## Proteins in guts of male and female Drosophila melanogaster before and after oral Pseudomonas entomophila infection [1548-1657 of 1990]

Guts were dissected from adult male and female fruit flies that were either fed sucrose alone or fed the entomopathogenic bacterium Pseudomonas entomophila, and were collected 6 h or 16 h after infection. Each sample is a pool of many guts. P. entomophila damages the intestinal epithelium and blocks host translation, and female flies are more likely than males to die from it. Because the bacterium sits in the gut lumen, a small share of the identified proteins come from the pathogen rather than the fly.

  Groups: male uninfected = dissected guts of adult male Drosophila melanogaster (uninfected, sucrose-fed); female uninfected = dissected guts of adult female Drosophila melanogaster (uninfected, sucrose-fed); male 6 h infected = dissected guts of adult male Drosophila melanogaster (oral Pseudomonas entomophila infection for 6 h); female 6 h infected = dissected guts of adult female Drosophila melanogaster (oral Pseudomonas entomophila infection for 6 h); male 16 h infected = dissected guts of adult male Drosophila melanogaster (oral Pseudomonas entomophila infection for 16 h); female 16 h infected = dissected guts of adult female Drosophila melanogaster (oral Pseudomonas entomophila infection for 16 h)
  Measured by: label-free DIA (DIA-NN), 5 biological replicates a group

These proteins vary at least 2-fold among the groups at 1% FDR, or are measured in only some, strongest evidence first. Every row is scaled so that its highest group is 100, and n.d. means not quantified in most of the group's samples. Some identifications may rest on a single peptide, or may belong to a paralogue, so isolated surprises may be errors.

{"gene": "Dmel\\CG2875", "name": "LD21615p", "matched species": "Drosophila melanogaster", "male uninfected": 49, "female uninfected": 100, "male 6 h infected": 37, "female 6 h infected": 60, "male 16 h infected": 47, "female 16 h infected": 66}
{"gene": "Ptx1", "name": "Pituitary homeobox homolog Ptx1", "matched species": "Drosophila melanogaster", "male uninfected": 81, "female uninfected": 100, "male 6 h infected": 53, "female 6 h infected": 46, "male 16 h infected": "n.d.", "female 16 h infected": "n.d."}
{"gene": "PSEEN4356", "name": "Oxaloacetate decarboxylase", "matched species": "Pseudomonas entomophila", "male uninfected": "n.d.", "female uninfected": "n.d.", "male 6 h infected": 40, "female 6 h infected": 100, "male 16 h infected": 27, "female 16 h infected": 43}
{"gene": "CG13770", "name": "FI18525p1", "matched species": "Drosophila melanogaster", "male uninfected": 94, "female uninfected": 65, "male 6 h infected": 100, "female 6 h infected": 55, "male 16 h infected": 81, "female 16 h infected": 40}
{"gene": "cup", "name": "Protein cup", "matched species": "Drosophila melanogaster", "male uninfected": 38, "female uninfected": 36, "male 6 h infected": 61, "female 6 h infected": 41, "male 16 h infected": 100, "female 16 h infected": 40}
{"gene": "Jheh3", "name": "Epoxide hydrolase", "matched species": "Drosophila melanogaster", "male uninfected": 67, "female uninfected": 100, "male 6 h infected": 52, "female 6 h infected": 71, "male 16 h infected": 49, "female 16 h infected": 66}
{"gene": "CG12825-RA", "name": "IP04228p", "matched species": "Drosophila melanogaster", "male uninfected": 100, "female uninfected": "n.d.", "male 6 h infected": "n.d.", "female 6 h infected": 51, "male 16 h infected": 26, "female 16 h infected": 54}
{"gene": "hiro", "name": "Retinoid-inducible serine carboxypeptidase", "matched species": "Drosophila melanogaster", "male uninfected": 90, "female uninfected": 100, "male 6 h infected": 51, "female 6 h infected": "n.d.", "male 16 h infected": 37, "female 16 h infected": "n.d."}
{"gene": "PpV", "name": "Serine/threonine-protein phosphatase 6 catalytic subunit", "matched species": "Drosophila melanogaster", "male uninfected": 76, "female uninfected": 43, "male 6 h infected": 91, "female 6 h infected": 80, "male 16 h infected": 83, "female 16 h infected": 100}
{"gene": "Tspo", "name": "GH02075p", "matched species": "Drosophila melanogaster", "male uninfected": 73, "female uninfected": 100, "male 6 h infected": 52, "female 6 h infected": 71, "male 16 h infected": 31, "female 16 h infected": 47}
{"gene": "BVRA", "name": "Trans-1,2-dihydrobenzene-1,2-diol dehydrogenase", "matched species": "Drosophila melanogaster", "male uninfected": 100, "female uninfected": "n.d.", "male 6 h infected": 99, "female 6 h infected": 73, "male 16 h infected": 98, "female 16 h infected": 48}
{"gene": "Dmel\\CG18744", "name": "Arrestin_C domain-containing protein", "matched species": "Drosophila melanogaster", "male uninfected": 100, "female uninfected": 38, "male 6 h infected": 69, "female 6 h infected": 84, "male 16 h infected": 45, "female 16 h infected": 45}
{"gene": "CG42325", "name": "Uncharacterized protein, isoform A", "matched species": "Drosophila melanogaster", "male uninfected": 76, "female uninfected": 100, "male 6 h infected": "n.d.", "female 6 h infected": 33, "male 16 h infected": "n.d.", "female 16 h infected": 31}
{"gene": "rpsN", "name": "Small ribosomal subunit protein uS14", "matched species": "Pseudomonas entomophila", "male uninfected": "n.d.", "female uninfected": "n.d.", "male 6 h infected": 60, "female 6 h infected": 100, "male 16 h infected": 51, "female 16 h infected": 80}
{"gene": "GstO2", "name": "Glutathione S transferase O2, isoform A", "matched species": "Drosophila melanogaster", "male uninfected": 71, "female uninfected": 45, "male 6 h infected": 90, "female 6 h infected": 59, "male 16 h infected": 100, "female 16 h infected": 60}
{"gene": "UQCR-6.4", "name": "GEO11443p1", "matched species": "Drosophila melanogaster", "male uninfected": 81, "female uninfected": 100, "male 6 h infected": 57, "female 6 h infected": 77, "male 16 h infected": 49, "female 16 h infected": 53}
{"gene": "twin", "name": "Poly(A)-specific ribonuclease", "matched species": "Drosophila melanogaster", "male uninfected": 68, "female uninfected": 47, "male 6 h infected": 98, "female 6 h infected": 77, "male 16 h infected": 100, "female 16 h infected": 96}
{"gene": "dj-1beta", "name": "Protein dj-1beta", "matched species": "Drosophila melanogaster", "male uninfected": 71, "female uninfected": 50, "male 6 h infected": 77, "female 6 h infected": 46, "male 16 h infected": 100, "female 16 h infected": 80}
{"gene": "Alsin2", "name": "Putative RNA-binding protein Alsin2", "matched species": "Drosophila melanogaster", "male uninfected": 93, "female uninfected": 48, "male 6 h infected": 100, "female 6 h infected": 79, "male 16 h infected": 98, "female 16 h infected": 88}
{"gene": "Dmel\\CG9839", "name": "LD40589p", "matched species": "Drosophila melanogaster", "male uninfected": 60, "female uninfected": 47, "male 6 h infected": 78, "female 6 h infected": 67, "male 16 h infected": 100, "female 16 h infected": 71}
{"gene": "Gyg", "name": "Glycogenin, isoform E", "matched species": "Drosophila melanogaster", "male uninfected": 49, "female uninfected": 100, "male 6 h infected": 50, "female 6 h infected": 40, "male 16 h infected": 51, "female 16 h infected": 55}
{"gene": "anon-WO0140519.52", "name": "LD28380p", "matched species": "Drosophila melanogaster", "male uninfected": 100, "female uninfected": 37, "male 6 h infected": 50, "female 6 h infected": 36, "male 16 h infected": 51, "female 16 h infected": 38}
{"gene": "prtp", "name": "Thioredoxin domain-containing protein 5 homolog", "matched species": "Drosophila melanogaster", "male uninfected": 70, "female uninfected": 42, "male 6 h infected": 71, "female 6 h infected": 91, "male 16 h infected": 84, "female 16 h infected": 100}
{"gene": "Nepl19", "name": "Neprilysin-like 19", "matched species": "Drosophila melanogaster", "male uninfected": 100, "female uninfected": 50, "male 6 h infected": 82, "female 6 h infected": 59, "male 16 h infected": 70, "female 16 h infected": 49}
{"gene": "Dmel\\CG14442", "name": "Uncharacterized protein, isoform A", "matched species": "Drosophila melanogaster", "male uninfected": 63, "female uninfected": 100, "male 6 h infected": 45, "female 6 h infected": 44, "male 16 h infected": "n.d.", "female 16 h infected": "n.d."}
{"gene": "CG-6428", "name": "Asparaginase", "matched species": "Drosophila melanogaster", "male uninfected": 50, "female uninfected": 79, "male 6 h infected": 75, "female 6 h infected": 45, "male 16 h infected": 100, "female 16 h infected": 77}
{"gene": "anon-EST:Posey268", "name": "RE33981p", "matched species": "Drosophila melanogaster", "male uninfected": 69, "female uninfected": 41, "male 6 h infected": 100, "female 6 h infected": 66, "male 16 h infected": 92, "female 16 h infected": 77}
{"gene": "Max", "name": "Protein max", "matched species": "Drosophila melanogaster", "male uninfected": 52, "female uninfected": 100, "male 6 h infected": 41, "female 6 h infected": 46, "male 16 h infected": 38, "female 16 h infected": 43}
{"gene": "BcDNA:AT09463", "name": "Uncharacterized protein, isoform A", "matched species": "Drosophila melanogaster", "male uninfected": 72, "female uninfected": 37, "male 6 h infected": 97, "female 6 h infected": 61, "male 16 h infected": 100, "female 16 h infected": 78}
{"gene": "NKCC", "name": "GH09711p", "matched species": "Drosophila melanogaster", "male uninfected": 91, "female uninfected": 35, "male 6 h infected": 89, "female 6 h infected": 47, "male 16 h infected": 100, "female 16 h infected": "n.d."}
{"gene": "CG5181", "name": "SOSS complex subunit B homolog", "matched species": "Drosophila melanogaster", "male uninfected": 80, "female uninfected": 100, "male 6 h infected": 72, "female 6 h infected": 68, "male 16 h infected": 48, "female 16 h infected": 56}
{"gene": "Jupiter", "name": "Microtubule-associated protein Jupiter", "matched species": "Drosophila melanogaster", "male uninfected": 37, "female uninfected": 46, "male 6 h infected": 47, "female 6 h infected": 39, "male 16 h infected": 64, "female 16 h infected": 100}
{"gene": "sxc", "name": "Protein O-GlcNAc transferase", "matched species": "Drosophila melanogaster", "male uninfected": 35, "female uninfected": 32, "male 6 h infected": 100, "female 6 h infected": 68, "male 16 h infected": 79, "female 16 h infected": 94}
{"gene": "trpC", "name": "Indole-3-glycerol phosphate synthase", "matched species": "Pseudomonas entomophila", "male uninfected": "n.d.", "female uninfected": "n.d.", "male 6 h infected": 48, "female 6 h infected": 100, "male 16 h infected": 39, "female 16 h infected": 65}
{"gene": "sqd", "name": "RNA-binding protein squid", "matched species": "Drosophila melanogaster", "male uninfected": 80, "female uninfected": 39, "male 6 h infected": 91, "female 6 h infected": 92, "male 16 h infected": 96, "female 16 h infected": 100}
{"gene": "AP-1sigma", "name": "AP complex subunit sigma", "matched species": "Drosophila melanogaster", "male uninfected": 59, "female uninfected": 100, "male 6 h infected": 52, "female 6 h infected": 58, "male 16 h infected": 46, "female 16 h infected": 56}
{"gene": "mraY", "name": "Phospho-N-acetylmuramoyl-pentapeptide-transferase", "matched species": "Pseudomonas entomophila", "male uninfected": "n.d.", "female uninfected": "n.d.", "male 6 h infected": 47, "female 6 h infected": 100, "male 16 h infected": 36, "female 16 h infected": 61}
{"gene": "mRpS17", "name": "GEO07594p1", "matched species": "Drosophila melanogaster", "male uninfected": 76, "female uninfected": 100, "male 6 h infected": 56, "female 6 h infected": 79, "male 16 h infected": 49, "female 16 h infected": 57}
{"gene": "EndoG", "name": "Endonuclease", "matched species": "Drosophila melanogaster", "male uninfected": 42, "female uninfected": 56, "male 6 h infected": 89, "female 6 h infected": 65, "male 16 h infected": 100, "female 16 h infected": 94}
{"gene": "Tpi", "name": "Triosephosphate isomerase", "matched species": "Drosophila melanogaster", "male uninfected": 100, "female uninfected": 49, "male 6 h infected": 80, "female 6 h infected": 62, "male 16 h infected": 84, "female 16 h infected": 61}
{"gene": "Atg5", "name": "Autophagy protein 5", "matched species": "Drosophila melanogaster", "male uninfected": 49, "female uninfected": 56, "male 6 h infected": 84, "female 6 h infected": 95, "male 16 h infected": 97, "female 16 h infected": 100}
{"gene": "Polr1E", "name": "LD14127p", "matched species": "Drosophila melanogaster", "male uninfected": 50, "female uninfected": 100, "male 6 h infected": 50, "female 6 h infected": 77, "male 16 h infected": 63, "female 16 h infected": 96}
{"gene": "ics", "name": "Icarus, isoform A", "matched species": "Drosophila melanogaster", "male uninfected": 55, "female uninfected": 46, "male 6 h infected": 100, "female 6 h infected": 69, "male 16 h infected": 99, "female 16 h infected": 80}
{"gene": "hisC", "name": "Histidinol-phosphate aminotransferase", "matched species": "Pseudomonas entomophila", "male uninfected": "n.d.", "female uninfected": "n.d.", "male 6 h infected": 57, "female 6 h infected": 100, "male 16 h infected": 39, "female 16 h infected": 61}
{"gene": "Dmel\\CG3277", "name": "Protein kinase domain-containing protein", "matched species": "Drosophila melanogaster", "male uninfected": 100, "female uninfected": 87, "male 6 h infected": 72, "female 6 h infected": 79, "male 16 h infected": 64, "female 16 h infected": 49}
{"gene": "DCTN2-p50", "name": "Dynactin subunit 2", "matched species": "Drosophila melanogaster", "male uninfected": 88, "female uninfected": 50, "male 6 h infected": 98, "female 6 h infected": 90, "male 16 h infected": 100, "female 16 h infected": 99}
{"gene": "eIF3k", "name": "Eukaryotic translation initiation factor 3 subunit K", "matched species": "Drosophila melanogaster", "male uninfected": 49, "female uninfected": 100, "male 6 h infected": 48, "female 6 h infected": 56, "male 16 h infected": 60, "female 16 h infected": 74}
{"gene": "Motor", "name": "Protein movement modulator", "matched species": "Drosophila melanogaster", "male uninfected": 59, "female uninfected": 100, "male 6 h infected": 53, "female 6 h infected": 74, "male 16 h infected": 49, "female 16 h infected": 47}
{"gene": "Eaat1", "name": "Amino acid transporter", "matched species": "Drosophila melanogaster", "male uninfected": 100, "female uninfected": 64, "male 6 h infected": 63, "female 6 h infected": 45, "male 16 h infected": 74, "female 16 h infected": 39}
{"gene": "Herp", "name": "Homocysteine-induced endoplasmic reticulum protein, isoform A", "matched species": "Drosophila melanogaster", "male uninfected": 100, "female uninfected": 74, "male 6 h infected": 54, "female 6 h infected": 54, "male 16 h infected": "n.d.", "female 16 h infected": 39}
{"gene": "sm", "name": "Smooth, isoform T", "matched species": "Drosophila melanogaster", "male uninfected": 100, "female uninfected": "n.d.", "male 6 h infected": 84, "female 6 h infected": 33, "male 16 h infected": 88, "female 16 h infected": 40}
{"gene": "cype", "name": "Cyclope, isoform A", "matched species": "Drosophila melanogaster", "male uninfected": 73, "female uninfected": 100, "male 6 h infected": 49, "female 6 h infected": 72, "male 16 h infected": 50, "female 16 h infected": 58}
{"gene": "NetA", "name": "Netrin-A", "matched species": "Drosophila melanogaster", "male uninfected": 47, "female uninfected": 67, "male 6 h infected": 43, "female 6 h infected": 59, "male 16 h infected": 100, "female 16 h infected": 67}
{"gene": "CG5822", "name": "LP22840p", "matched species": "Drosophila melanogaster", "male uninfected": 100, "female uninfected": 96, "male 6 h infected": 53, "female 6 h infected": 61, "male 16 h infected": 73, "female 16 h infected": 47}
{"gene": "Dmel\\CG17272", "name": "Myosin-2 essential light chain", "matched species": "Drosophila melanogaster", "male uninfected": 78, "female uninfected": 100, "male 6 h infected": 42, "female 6 h infected": 57, "male 16 h infected": 48, "female 16 h infected": 48}
{"gene": "waw", "name": "Translation factor waclaw, mitochondrial", "matched species": "Drosophila melanogaster", "male uninfected": 40, "female uninfected": "n.d.", "male 6 h infected": 92, "female 6 h infected": 41, "male 16 h infected": 100, "female 16 h infected": 88}
{"gene": "Dmel\\CG6726", "name": "N-acyl-aliphatic-L-amino acid amidohydrolase", "matched species": "Drosophila melanogaster", "male uninfected": 42, "female uninfected": 45, "male 6 h infected": 100, "female 6 h infected": 60, "male 16 h infected": 83, "female 16 h infected": 86}
{"gene": "cyp33", "name": "Peptidyl-prolyl cis-trans isomerase E", "matched species": "Drosophila melanogaster", "male uninfected": 49, "female uninfected": "n.d.", "male 6 h infected": 64, "female 6 h infected": 51, "male 16 h infected": 100, "female 16 h infected": 66}
{"gene": "Elp5", "name": "Elongator complex protein 5", "matched species": "Drosophila melanogaster", "male uninfected": 76, "female uninfected": 46, "male 6 h infected": 86, "female 6 h infected": 82, "male 16 h infected": 100, "female 16 h infected": 97}
{"gene": "FIG4", "name": "FIG4 phosphoinositide 5-phosphatase", "matched species": "Drosophila melanogaster", "male uninfected": 54, "female uninfected": 100, "male 6 h infected": 53, "female 6 h infected": 51, "male 16 h infected": 56, "female 16 h infected": 41}
{"gene": "Cln3", "name": "Battenin", "matched species": "Drosophila melanogaster", "male uninfected": 100, "female uninfected": 63, "male 6 h infected": 70, "female 6 h infected": 83, "male 16 h infected": 45, "female 16 h infected": 41}
{"gene": "Mcm7", "name": "DNA replication licensing factor Mcm7", "matched species": "Drosophila melanogaster", "male uninfected": 39, "female uninfected": 54, "male 6 h infected": 58, "female 6 h infected": 68, "male 16 h infected": 76, "female 16 h infected": 100}
{"gene": "CG14100", "name": "rRNA methyltransferase 3, mitochondrial", "matched species": "Drosophila melanogaster", "male uninfected": 38, "female uninfected": 47, "male 6 h infected": 51, "female 6 h infected": 60, "male 16 h infected": 72, "female 16 h infected": 100}
{"gene": "eEF1delta", "name": "Probable elongation factor 1-delta", "matched species": "Drosophila melanogaster", "male uninfected": 74, "female uninfected": 49, "male 6 h infected": 73, "female 6 h infected": 87, "male 16 h infected": 84, "female 16 h infected": 100}
{"gene": "ND-15", "name": "NADH dehydrogenase [ubiquinone] iron-sulfur protein 5", "matched species": "Drosophila melanogaster", "male uninfected": 56, "female uninfected": 100, "male 6 h infected": 39, "female 6 h infected": 60, "male 16 h infected": 33, "female 16 h infected": 35}
{"gene": "MED17", "name": "Mediator of RNA polymerase II transcription subunit 17", "matched species": "Drosophila melanogaster", "male uninfected": 100, "female uninfected": 47, "male 6 h infected": 82, "female 6 h infected": 62, "male 16 h infected": 97, "female 16 h infected": 89}
{"gene": "rplP", "name": "Large ribosomal subunit protein uL16", "matched species": "Pseudomonas entomophila", "male uninfected": "n.d.", "female uninfected": "n.d.", "male 6 h infected": 42, "female 6 h infected": 100, "male 16 h infected": 40, "female 16 h infected": 55}
{"gene": "hyx", "name": "Hyrax", "matched species": "Drosophila melanogaster", "male uninfected": 39, "female uninfected": 100, "male 6 h infected": 48, "female 6 h infected": 49, "male 16 h infected": 49, "female 16 h infected": 41}
{"gene": "CAHbeta", "name": "Carbonic anhydrase", "matched species": "Drosophila melanogaster", "male uninfected": 74, "female uninfected": 41, "male 6 h infected": 100, "female 6 h infected": 69, "male 16 h infected": 81, "female 16 h infected": 73}
{"gene": "Dmel\\CG33340", "name": "AT20732p", "matched species": "Drosophila melanogaster", "male uninfected": 94, "female uninfected": 100, "male 6 h infected": 46, "female 6 h infected": 39, "male 16 h infected": 35, "female 16 h infected": "n.d."}
{"gene": "Ggamma1", "name": "Guanine nucleotide-binding protein subunit gamma-1", "matched species": "Drosophila melanogaster", "male uninfected": "n.d.", "female uninfected": 100, "male 6 h infected": "n.d.", "female 6 h infected": 34, "male 16 h infected": 41, "female 16 h infected": "n.d."}
{"gene": "groEL", "name": "Chaperonin GroEL", "matched species": "Pseudomonas entomophila", "male uninfected": "n.d.", "female uninfected": "n.d.", "male 6 h infected": 61, "female 6 h infected": 100, "male 16 h infected": 60, "female 16 h infected": 74}
{"gene": "rpmC", "name": "Large ribosomal subunit protein uL29", "matched species": "Pseudomonas entomophila", "male uninfected": "n.d.", "female uninfected": "n.d.", "male 6 h infected": 59, "female 6 h infected": 100, "male 16 h infected": 34, "female 16 h infected": 61}
{"gene": "TBCD", "name": "Tubulin-specific chaperone D", "matched species": "Drosophila melanogaster", "male uninfected": 56, "female uninfected": 100, "male 6 h infected": 44, "female 6 h infected": 55, "male 16 h infected": 43, "female 16 h infected": 54}
{"gene": "Taf2", "name": "Transcription initiation factor TFIID subunit 2", "matched species": "Drosophila melanogaster", "male uninfected": 33, "female uninfected": "n.d.", "male 6 h infected": 96, "female 6 h infected": 100, "male 16 h infected": 96, "female 16 h infected": 91}
{"gene": "crok", "name": "UPAR/Ly6 domain-containing protein crok", "matched species": "Drosophila melanogaster", "male uninfected": 68, "female uninfected": 100, "male 6 h infected": 70, "female 6 h infected": 53, "male 16 h infected": "n.d.", "female 16 h infected": 35}
{"gene": "TotA", "name": "Protein Turandot A", "matched species": "Drosophila melanogaster", "male uninfected": 47, "female uninfected": 59, "male 6 h infected": 27, "female 6 h infected": 55, "male 16 h infected": 36, "female 16 h infected": 100}
{"gene": "sqh", "name": "Myosin regulatory light chain sqh", "matched species": "Drosophila melanogaster", "male uninfected": 65, "female uninfected": 100, "male 6 h infected": 45, "female 6 h infected": 72, "male 16 h infected": 43, "female 16 h infected": 58}
{"gene": "Dmel\\CG43691", "name": "Uncharacterized protein, isoform C", "matched species": "Drosophila melanogaster", "male uninfected": "n.d.", "female uninfected": "n.d.", "male 6 h infected": 34, "female 6 h infected": 38, "male 16 h infected": 50, "female 16 h infected": 100}
{"gene": "MagR", "name": "Iron-sulfur cluster assembly 1 homolog, mitochondrial", "matched species": "Drosophila melanogaster", "male uninfected": 61, "female uninfected": 100, "male 6 h infected": 48, "female 6 h infected": 63, "male 16 h infected": 51, "female 16 h infected": 50}
{"gene": "Gapdh1/Gapdh2", "name": "Glyceraldehyde-3-phosphate dehydrogenase 1", "matched species": "Drosophila melanogaster", "male uninfected": 100, "female uninfected": 71, "male 6 h infected": 84, "female 6 h infected": 46, "male 16 h infected": 92, "female 16 h infected": 65}
{"gene": "Khk", "name": "RE49431p", "matched species": "Drosophila melanogaster", "male uninfected": 87, "female uninfected": 100, "male 6 h infected": 86, "female 6 h infected": 78, "male 16 h infected": 67, "female 16 h infected": 43}
{"gene": "PSEEN3893", "name": "Putative pterin-4-alpha-carbinolamine dehydratase", "matched species": "Pseudomonas entomophila", "male uninfected": "n.d.", "female uninfected": "n.d.", "male 6 h infected": 78, "female 6 h infected": 100, "male 16 h infected": 28, "female 16 h infected": 30}
{"gene": "LP06294.5prime", "name": "LP17136p", "matched species": "Drosophila melanogaster", "male uninfected": 72, "female uninfected": 100, "male 6 h infected": 65, "female 6 h infected": 64, "male 16 h infected": 49, "female 16 h infected": 35}
{"gene": "Dmel\\CG7054", "name": "GH14779p", "matched species": "Drosophila melanogaster", "male uninfected": 67, "female uninfected": 100, "male 6 h infected": 38, "female 6 h infected": 56, "male 16 h infected": 49, "female 16 h infected": 35}
{"gene": "Dmel\\CG11655", "name": "RH04535p", "matched species": "Drosophila melanogaster", "male uninfected": 100, "female uninfected": 84, "male 6 h infected": 72, "female 6 h infected": 91, "male 16 h infected": 49, "female 16 h infected": 59}
{"gene": "Caf1-55", "name": "Chromatin assembly factor 1 p55 subunit", "matched species": "Drosophila melanogaster", "male uninfected": 85, "female uninfected": 49, "male 6 h infected": 91, "female 6 h infected": 71, "male 16 h infected": 96, "female 16 h infected": 100}
{"gene": "TotC", "name": "Protein Turandot C", "matched species": "Drosophila melanogaster", "male uninfected": 45, "female uninfected": 65, "male 6 h infected": 29, "female 6 h infected": 42, "male 16 h infected": 29, "female 16 h infected": 100}
{"gene": "axed", "name": "Axundead, isoform F", "matched species": "Drosophila melanogaster", "male uninfected": 42, "female uninfected": 100, "male 6 h infected": 63, "female 6 h infected": 48, "male 16 h infected": 73, "female 16 h infected": 75}
{"gene": "pelo", "name": "Protein pelota", "matched species": "Drosophila melanogaster", "male uninfected": 69, "female uninfected": 100, "male 6 h infected": 57, "female 6 h infected": 55, "male 16 h infected": 40, "female 16 h infected": 58}
{"gene": "CG3527", "name": "Ribosomal RNA small subunit methyltransferase NEP1", "matched species": "Drosophila melanogaster", "male uninfected": 86, "female uninfected": 100, "male 6 h infected": 48, "female 6 h infected": 93, "male 16 h infected": 64, "female 16 h infected": 84}
{"gene": "Dmel\\CG7536", "name": "LD30826p", "matched species": "Drosophila melanogaster", "male uninfected": 94, "female uninfected": 92, "male 6 h infected": 100, "female 6 h infected": 91, "male 16 h infected": 67, "female 16 h infected": 49}
{"gene": "mfas", "name": "FI19380p1", "matched species": "Drosophila melanogaster", "male uninfected": 100, "female uninfected": 46, "male 6 h infected": 72, "female 6 h infected": 51, "male 16 h infected": 91, "female 16 h infected": 69}
{"gene": "BG:DS00941.15", "name": "Uncharacterized protein", "matched species": "Drosophila melanogaster", "male uninfected": 100, "female uninfected": 61, "male 6 h infected": 50, "female 6 h infected": 57, "male 16 h infected": 30, "female 16 h infected": "n.d."}
{"gene": "mxt", "name": "Eukaryotic translation initiation factor 4E-binding protein Mextli", "matched species": "Drosophila melanogaster", "male uninfected": 47, "female uninfected": 65, "male 6 h infected": 79, "female 6 h infected": 59, "male 16 h infected": 100, "female 16 h infected": 89}
{"gene": "Blos1", "name": "Biogenesis of lysosome-related organelles complex 1 subunit 1", "matched species": "Drosophila melanogaster", "male uninfected": "n.d.", "female uninfected": "n.d.", "male 6 h infected": 51, "female 6 h infected": 100, "male 16 h infected": 35, "female 16 h infected": 50}
{"gene": "hrm", "name": "Hermes, isoform A", "matched species": "Drosophila melanogaster", "male uninfected": 100, "female uninfected": 48, "male 6 h infected": 97, "female 6 h infected": 84, "male 16 h infected": 94, "female 16 h infected": 87}
{"gene": "Dmel\\CG42307", "name": "GH15104p1", "matched species": "Drosophila melanogaster", "male uninfected": 60, "female uninfected": 100, "male 6 h infected": 41, "female 6 h infected": 69, "male 16 h infected": 50, "female 16 h infected": 49}
{"gene": "Dmel\\CG6329", "name": "Protein quiver", "matched species": "Drosophila melanogaster", "male uninfected": 100, "female uninfected": 81, "male 6 h infected": 53, "female 6 h infected": 45, "male 16 h infected": 51, "female 16 h infected": 39}
{"gene": "SsRbeta", "name": "Translocon-associated protein subunit beta", "matched species": "Drosophila melanogaster", "male uninfected": 75, "female uninfected": 47, "male 6 h infected": 84, "female 6 h infected": 86, "male 16 h infected": 79, "female 16 h infected": 100}
{"gene": "sturkopf", "name": "Lipid droplet-associated hydrolase", "matched species": "Drosophila melanogaster", "male uninfected": 78, "female uninfected": 39, "male 6 h infected": 80, "female 6 h infected": 100, "male 16 h infected": 84, "female 16 h infected": 91}
{"gene": "CG11007", "name": "Thioredoxin-related transmembrane protein 2 homolog", "matched species": "Drosophila melanogaster", "male uninfected": 76, "female uninfected": 46, "male 6 h infected": 75, "female 6 h infected": 90, "male 16 h infected": 69, "female 16 h infected": 100}
{"gene": "Rop", "name": "Protein ROP", "matched species": "Drosophila melanogaster", "male uninfected": 77, "female uninfected": 49, "male 6 h infected": 100, "female 6 h infected": 97, "male 16 h infected": 87, "female 16 h infected": 100}
{"gene": "Stam", "name": "Jak pathway signal transduction adaptor molecule", "matched species": "Drosophila melanogaster", "male uninfected": 81, "female uninfected": 100, "male 6 h infected": 47, "female 6 h infected": 65, "male 16 h infected": 53, "female 16 h infected": 44}
{"gene": "Mcr", "name": "LD23292p", "matched species": "Drosophila melanogaster", "male uninfected": 100, "female uninfected": 55, "male 6 h infected": 65, "female 6 h infected": 55, "male 16 h infected": 50, "female 16 h infected": 34}
{"gene": "Dmel\\CG13252", "name": "VWFC domain-containing protein", "matched species": "Drosophila melanogaster", "male uninfected": 81, "female uninfected": 100, "male 6 h infected": 39, "female 6 h infected": "n.d.", "male 16 h infected": 43, "female 16 h infected": 62}
{"gene": "Su(var)205", "name": "Heterochromatin protein 1", "matched species": "Drosophila melanogaster", "male uninfected": 100, "female uninfected": 42, "male 6 h infected": 93, "female 6 h infected": 92, "male 16 h infected": 96, "female 16 h infected": 87}
{"gene": "CHMP2B", "name": "Charged multivesicular body protein 2b", "matched species": "Drosophila melanogaster", "male uninfected": 100, "female uninfected": 48, "male 6 h infected": 72, "female 6 h infected": 61, "male 16 h infected": 92, "female 16 h infected": 73}
{"gene": "ilvC", "name": "Ketol-acid reductoisomerase (NADP(+))", "matched species": "Pseudomonas entomophila", "male uninfected": "n.d.", "female uninfected": "n.d.", "male 6 h infected": 40, "female 6 h infected": 100, "male 16 h infected": 44, "female 16 h infected": 67}
{"gene": "VhaSFD", "name": "V-type proton ATPase subunit H", "matched species": "Drosophila melanogaster", "male uninfected": 66, "female uninfected": 100, "male 6 h infected": 62, "female 6 h infected": 79, "male 16 h infected": 43, "female 16 h infected": 71}